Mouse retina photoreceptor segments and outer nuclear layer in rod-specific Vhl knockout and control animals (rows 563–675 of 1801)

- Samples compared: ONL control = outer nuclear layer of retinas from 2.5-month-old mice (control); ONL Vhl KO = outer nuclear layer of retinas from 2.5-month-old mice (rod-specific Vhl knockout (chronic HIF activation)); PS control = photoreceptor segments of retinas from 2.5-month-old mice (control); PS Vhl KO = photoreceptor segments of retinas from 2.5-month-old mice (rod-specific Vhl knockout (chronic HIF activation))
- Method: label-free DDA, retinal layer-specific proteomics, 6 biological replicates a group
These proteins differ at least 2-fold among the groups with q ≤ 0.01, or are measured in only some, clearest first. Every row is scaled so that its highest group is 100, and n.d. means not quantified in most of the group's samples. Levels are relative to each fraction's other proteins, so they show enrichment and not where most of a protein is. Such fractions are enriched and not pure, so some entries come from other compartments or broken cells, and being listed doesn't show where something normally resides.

Nrcam (Neuronal cell adhesion molecule): ONL control = 82, ONL Vhl KO = 100, PS control = 14, PS Vhl KO = 19; Dnajc8 (DnaJ homolog subfamily C member 8): ONL control = 89, ONL Vhl KO = 100, PS control = 14, PS Vhl KO = 15; Snw1 (SNW domain-containing protein 1): ONL control = 93, ONL Vhl KO = 100, PS control = 15, PS Vhl KO = 14; Llgl1 (Lethal(2) giant larvae protein homolog 1): ONL control = 100, ONL Vhl KO = 67, PS control = 9, PS Vhl KO = 8; Iars2 (Isoleucine--tRNA ligase, mitochondrial): ONL control = 27, ONL Vhl KO = 24, PS control = 100, PS Vhl KO = 91; Mrps34 (Small ribosomal subunit protein mS34): ONL control = 9, ONL Vhl KO = 7, PS control = 100, PS Vhl KO = 88; Mapt (Microtubule-associated protein tau): ONL control = 85, ONL Vhl KO = 100, PS control = 13, PS Vhl KO = 15; Oscp1 (Protein OSCP1): ONL control = 15, ONL Vhl KO = 7, PS control = 100, PS Vhl KO = 68; Elavl1 (ELAV-like protein 1): ONL control = 100, ONL Vhl KO = 97, PS control = 22, PS Vhl KO = 21; Cox7a2 (Cytochrome c oxidase subunit 7A2, mitochondrial): ONL control = n.d., ONL Vhl KO = 8, PS control = 100, PS Vhl KO = 68; Eif4g3 (Eukaryotic translation initiation factor 4 gamma 3): ONL control = 28, ONL Vhl KO = 10, PS control = 100, PS Vhl KO = 95; Tomm40l (Mitochondrial import receptor subunit TOM40B): ONL control = 12, ONL Vhl KO = 11, PS control = 100, PS Vhl KO = 96.
Rsl1d1 (Ribosomal L1 domain-containing protein 1): ONL control = 98, ONL Vhl KO = 100, PS control = 19, PS Vhl KO = 22; Glul (Glutamine synthetase): ONL control = 100, ONL Vhl KO = 98, PS control = 17, PS Vhl KO = 18; Aco2 (Aconitate hydratase, mitochondrial): ONL control = 27, ONL Vhl KO = 22, PS control = 100, PS Vhl KO = 98; Macf1 (Microtubule-actin cross-linking factor 1, isoforms 1/2/3/4): ONL control = 75, ONL Vhl KO = 100, PS control = 14, PS Vhl KO = 16; Ndufb5 (NADH dehydrogenase [ubiquinone] 1 beta subcomplex subunit 5, mitochondrial): ONL control = 17, ONL Vhl KO = 15, PS control = 100, PS Vhl KO = 88; Slc25a29 (Mitochondrial basic amino acids transporter): ONL control = n.d., ONL Vhl KO = 6, PS control = 98, PS Vhl KO = 100; Rae1 (mRNA export factor): ONL control = 100, ONL Vhl KO = 99, PS control = 15, PS Vhl KO = 9; Atp5mf (ATP synthase F(0) complex subunit f, mitochondrial): ONL control = 8, ONL Vhl KO = 11, PS control = 100, PS Vhl KO = 59; Znf787 (Zinc finger protein 787): ONL control = 91, ONL Vhl KO = 100, PS control = 13, PS Vhl KO = 14; Samm50 (Sorting and assembly machinery component 50 homolog): ONL control = 18, ONL Vhl KO = 16, PS control = 100, PS Vhl KO = 99; Spice1 (Spindle and centriole-associated protein 1): ONL control = 10, ONL Vhl KO = n.d., PS control = 100, PS Vhl KO = 84; Rps6ka5 (Ribosomal protein S6 kinase alpha-5): ONL control = 100, ONL Vhl KO = 61, PS control = 6, PS Vhl KO = 5.
Trip12 (E3 ubiquitin-protein ligase TRIP12): ONL control = 95, ONL Vhl KO = 100, PS control = 9, PS Vhl KO = n.d.; Ddx17 (Probable ATP-dependent RNA helicase DDX17): ONL control = 100, ONL Vhl KO = 91, PS control = 23, PS Vhl KO = 20; Fto (Alpha-ketoglutarate-dependent dioxygenase FTO): ONL control = 100, ONL Vhl KO = 89, PS control = 19, PS Vhl KO = 11; Pde6c (Cone cGMP-specific 3',5'-cyclic phosphodiesterase subunit alpha'): ONL control = 7, ONL Vhl KO = 6, PS control = 100, PS Vhl KO = 40; Hmgb2 (High mobility group protein B2): ONL control = 100, ONL Vhl KO = 91, PS control = 16, PS Vhl KO = 18; Leo1 (RNA polymerase-associated protein LEO1): ONL control = 100, ONL Vhl KO = 63, PS control = 8, PS Vhl KO = 6; Bdh1 (D-beta-hydroxybutyrate dehydrogenase, mitochondrial): ONL control = 23, ONL Vhl KO = 19, PS control = 100, PS Vhl KO = 76; Ndufv3 (NADH dehydrogenase [ubiquinone] flavoprotein 3, mitochondrial): ONL control = n.d., ONL Vhl KO = 9, PS control = 100, PS Vhl KO = 99; Dbt (Lipoamide acyltransferase component of branched-chain alpha-keto acid dehydrogenase complex, mitochondrial): ONL control = 20, ONL Vhl KO = 17, PS control = 86, PS Vhl KO = 100; Cnot1 (CCR4-NOT transcription complex subunit 1): ONL control = 26, ONL Vhl KO = 24, PS control = 89, PS Vhl KO = 100; Crx (Cone-rod homeobox protein): ONL control = 100, ONL Vhl KO = 85, PS control = 17, PS Vhl KO = 14; Thyn1 (Thymocyte nuclear protein 1): ONL control = 100, ONL Vhl KO = 95, PS control = 19, PS Vhl KO = 12.
Lama3 (Laminin subunit alpha-3): ONL control = 9, ONL Vhl KO = 5, PS control = 100, PS Vhl KO = 74; Tardbp (TAR DNA-binding protein 43): ONL control = 100, ONL Vhl KO = 98, PS control = 20, PS Vhl KO = 19; Oat (Ornithine aminotransferase, mitochondrial): ONL control = 28, ONL Vhl KO = 25, PS control = 100, PS Vhl KO = 87; Ptbp1 (Polypyrimidine tract-binding protein 1): ONL control = 100, ONL Vhl KO = 96, PS control = 13, PS Vhl KO = 17; Rbm28 (RNA-binding protein 28): ONL control = 84, ONL Vhl KO = 100, PS control = 14, PS Vhl KO = 14; Hdac1 (Histone deacetylase 1): ONL control = 100, ONL Vhl KO = 78, PS control = 22, PS Vhl KO = 10; Anp32b (Acidic leucine-rich nuclear phosphoprotein 32 family member B): ONL control = 100, ONL Vhl KO = 89, PS control = 19, PS Vhl KO = 10; Cdc73 (Parafibromin): ONL control = 99, ONL Vhl KO = 100, PS control = 7, PS Vhl KO = 8; Uqcrb (Cytochrome b-c1 complex subunit 7): ONL control = 7, ONL Vhl KO = 14, PS control = 100, PS Vhl KO = 73; Hdhd5 (Haloacid dehalogenase-like hydrolase domain-containing 5): ONL control = 8, ONL Vhl KO = 11, PS control = 100, PS Vhl KO = 77; Dhx15 (ATP-dependent RNA helicase DHX15): ONL control = 100, ONL Vhl KO = 95, PS control = 25, PS Vhl KO = 20; Hmgb1 (High mobility group protein B1): ONL control = 96, ONL Vhl KO = 100, PS control = 16, PS Vhl KO = 18.
Ythdf3 (YTH domain-containing family protein 3): ONL control = 57, ONL Vhl KO = 12, PS control = 17, PS Vhl KO = 100; Ctnnb1 (Catenin beta-1): ONL control = 93, ONL Vhl KO = 100, PS control = 20, PS Vhl KO = 17; Mtx2 (Metaxin-2): ONL control = 17, ONL Vhl KO = 16, PS control = 99, PS Vhl KO = 100; Ncoa5 (Nuclear receptor coactivator 5): ONL control = 94, ONL Vhl KO = 100, PS control = 18, PS Vhl KO = 19; Tceal3 (Transcription elongation factor A protein-like 3): ONL control = 81, ONL Vhl KO = 100, PS control = 11, PS Vhl KO = 11; Polg2 (DNA polymerase subunit gamma-2): ONL control = 10, ONL Vhl KO = n.d., PS control = 100, PS Vhl KO = 62; Myef2 (Myelin expression factor 2): ONL control = 100, ONL Vhl KO = 85, PS control = 19, PS Vhl KO = 17; Hbb-b2 (Hemoglobin subunit beta-2): ONL control = 71, ONL Vhl KO = 100, PS control = 5, PS Vhl KO = 8; Nme3 (Nucleoside diphosphate kinase 3): ONL control = 26, ONL Vhl KO = 26, PS control = 91, PS Vhl KO = 100; Prpf8 (Pre-mRNA-processing-splicing factor 8): ONL control = 99, ONL Vhl KO = 100, PS control = 21, PS Vhl KO = 22; Amer2 (APC membrane recruitment protein 2): ONL control = 100, ONL Vhl KO = 91, PS control = 24, PS Vhl KO = 20; Cwc27 (Spliceosome-associated protein CWC27 homolog): ONL control = 14, ONL Vhl KO = 7, PS control = 100, PS Vhl KO = 38.
Cbx3 (Chromobox protein homolog 3): ONL control = 86, ONL Vhl KO = 100, PS control = 14, PS Vhl KO = 14; Mtarc2 (Mitochondrial amidoxime reducing component 2): ONL control = 27, ONL Vhl KO = 18, PS control = 100, PS Vhl KO = 92; Exog (Nuclease EXOG, mitochondrial): ONL control = 15, ONL Vhl KO = 10, PS control = 100, PS Vhl KO = 73; Plekhb2 (Pleckstrin homology domain-containing family B member 2): ONL control = 10, ONL Vhl KO = n.d., PS control = 97, PS Vhl KO = 100; Hint2 (Adenosine 5'-monophosphoramidase HINT2): ONL control = 6, ONL Vhl KO = 15, PS control = 100, PS Vhl KO = 66; Czib (CXXC motif containing zinc binding protein): ONL control = 64, ONL Vhl KO = 42, PS control = 12, PS Vhl KO = 100; Marcks (Myristoylated alanine-rich C-kinase substrate): ONL control = 99, ONL Vhl KO = 100, PS control = 15, PS Vhl KO = 18; Hba (Hemoglobin subunit alpha): ONL control = 66, ONL Vhl KO = 100, PS control = 4, PS Vhl KO = 8; Rsrc2 (Arginine/serine-rich coiled-coil protein 2): ONL control = 100, ONL Vhl KO = 91, PS control = 8, PS Vhl KO = n.d.; Ppwd1 (Peptidylprolyl isomerase domain and WD repeat-containing protein 1): ONL control = 99, ONL Vhl KO = 100, PS control = 7, PS Vhl KO = n.d.; Pcca (Propionyl-CoA carboxylase alpha chain, mitochondrial): ONL control = 18, ONL Vhl KO = 84, PS control = 98, PS Vhl KO = 100; Brix1 (Ribosome biogenesis protein BRX1 homolog): ONL control = 100, ONL Vhl KO = 75, PS control = 4, PS Vhl KO = n.d..
Etfb (Electron transfer flavoprotein subunit beta): ONL control = 18, ONL Vhl KO = 19, PS control = 100, PS Vhl KO = 82; H4c1 (Histone H4): ONL control = 60, ONL Vhl KO = 100, PS control = 13, PS Vhl KO = 9; Scpep1 (Retinoid-inducible serine carboxypeptidase): ONL control = 100, ONL Vhl KO = 100, PS control = 14, PS Vhl KO = 8; Q8VE95 (UPF0598 protein C8orf82 homolog): ONL control = 17, ONL Vhl KO = 22, PS control = 100, PS Vhl KO = 98; Pde8a (High affinity cAMP-specific and IBMX-insensitive 3',5'-cyclic phosphodiesterase 8A): ONL control = n.d., ONL Vhl KO = 4, PS control = 100, PS Vhl KO = 96; Strn3 (Striatin-3): ONL control = 20, ONL Vhl KO = 16, PS control = 100, PS Vhl KO = 98; Tjp1 (Tight junction protein 1): ONL control = 100, ONL Vhl KO = 94, PS control = 14, PS Vhl KO = 20; Kdm2a (Lysine-specific demethylase 2A): ONL control = 100, ONL Vhl KO = 100, PS control = 12, PS Vhl KO = n.d.; Dhx8 (ATP-dependent RNA helicase DHX8): ONL control = 97, ONL Vhl KO = 100, PS control = 30, PS Vhl KO = 23; Vat1l (Synaptic vesicle membrane protein VAT-1 homolog-like): ONL control = 98, ONL Vhl KO = 100, PS control = 17, PS Vhl KO = 20; Atp5pb (ATP synthase peripheral stalk subunit b, mitochondrial): ONL control = 15, ONL Vhl KO = 19, PS control = 100, PS Vhl KO = 77; Magi3 (Membrane-associated guanylate kinase, WW and PDZ domain-containing protein 3): ONL control = 88, ONL Vhl KO = 100, PS control = 9, PS Vhl KO = n.d..
Adck1 (AarF domain-containing protein kinase 1): ONL control = 7, ONL Vhl KO = n.d., PS control = 100, PS Vhl KO = 91; Ift80 (Intraflagellar transport protein 80 homolog): ONL control = 40, ONL Vhl KO = 2, PS control = 65, PS Vhl KO = 100; Mybbp1a (Myb-binding protein 1A): ONL control = 100, ONL Vhl KO = 85, PS control = 23, PS Vhl KO = 19; Tctn2 (Tectonic-2): ONL control = 13, ONL Vhl KO = 8, PS control = 97, PS Vhl KO = 100; Ppm1g (Protein phosphatase 1G): ONL control = 100, ONL Vhl KO = 96, PS control = 20, PS Vhl KO = 18; Ubl3 (Ubiquitin-like protein 3): ONL control = 15, ONL Vhl KO = 17, PS control = 100, PS Vhl KO = 81; Alb (Albumin): ONL control = 82, ONL Vhl KO = 100, PS control = 15, PS Vhl KO = 15; Cntfr (Ciliary neurotrophic factor receptor subunit alpha): ONL control = 100, ONL Vhl KO = 91, PS control = 13, PS Vhl KO = 19; Grsf1 (G-rich sequence factor 1): ONL control = 11, ONL Vhl KO = 11, PS control = 100, PS Vhl KO = 99; Smarca4 (SWI/SNF-related matrix-associated actin-dependent regulator of chromatin subfamily A member 4): ONL control = 94, ONL Vhl KO = 100, PS control = 14, PS Vhl KO = 16; Efr3a (Protein EFR3 homolog A): ONL control = 100, ONL Vhl KO = 77, PS control = 12, PS Vhl KO = 12; Ak2 (Adenylate kinase 2, mitochondrial): ONL control = 5, ONL Vhl KO = 6, PS control = 100, PS Vhl KO = 61.
Zfp91 (E3 ubiquitin-protein ligase ZFP91): ONL control = 87, ONL Vhl KO = 100, PS control = 23, PS Vhl KO = 12; Hnrnpa1 (Heterogeneous nuclear ribonucleoprotein A1): ONL control = 100, ONL Vhl KO = 88, PS control = 22, PS Vhl KO = 18; Gucy2f (Retinal guanylyl cyclase 2): ONL control = 15, ONL Vhl KO = 27, PS control = 100, PS Vhl KO = 84; H2bc18 (Histone H2B type 2-B): ONL control = 100, ONL Vhl KO = 99, PS control = 16, PS Vhl KO = 14; Ndufc2 (NADH dehydrogenase [ubiquinone] 1 subunit C2): ONL control = n.d., ONL Vhl KO = 7, PS control = 100, PS Vhl KO = 54; Fahd2a (Oxaloacetate tautomerase Fahd2a, mitochondrial): ONL control = 21, ONL Vhl KO = 18, PS control = 100, PS Vhl KO = 91; Hnrnph1 (Heterogeneous nuclear ribonucleoprotein H): ONL control = 97, ONL Vhl KO = 100, PS control = 23, PS Vhl KO = 22; Ghitm (Growth hormone-inducible transmembrane protein): ONL control = 17, ONL Vhl KO = 11, PS control = 100, PS Vhl KO = 91; Rbm15 (RNA-binding protein 15): ONL control = 97, ONL Vhl KO = 100, PS control = 19, PS Vhl KO = 9; Ebp (3-beta-hydroxysteroid-Delta(8),Delta(7)-isomerase): ONL control = 75, ONL Vhl KO = 100, PS control = 13, PS Vhl KO = 6; Exosc6 (Exosome complex component MTR3): ONL control = 100, ONL Vhl KO = 98, PS control = 11, PS Vhl KO = 11; Poc1a (POC1 centriolar protein homolog A): ONL control = 19, ONL Vhl KO = 23, PS control = 95, PS Vhl KO = 100.
Atp6v0c (V-type proton ATPase 16 kDa proteolipid subunit c): ONL control = 100, ONL Vhl KO = 66, PS control = 14, PS Vhl KO = 8; Ndufb9 (NADH dehydrogenase [ubiquinone] 1 beta subcomplex subunit 9): ONL control = 15, ONL Vhl KO = 13, PS control = 100, PS Vhl KO = 82; Cdh2 (Cadherin-2): ONL control = 100, ONL Vhl KO = 89, PS control = 27, PS Vhl KO = 17; Srbd1 (S1 RNA-binding domain-containing protein 1): ONL control = 15, ONL Vhl KO = 14, PS control = 100, PS Vhl KO = 52; Pak3 (Serine/threonine-protein kinase PAK 3): ONL control = 100, ONL Vhl KO = 86, PS control = n.d., PS Vhl KO = 13.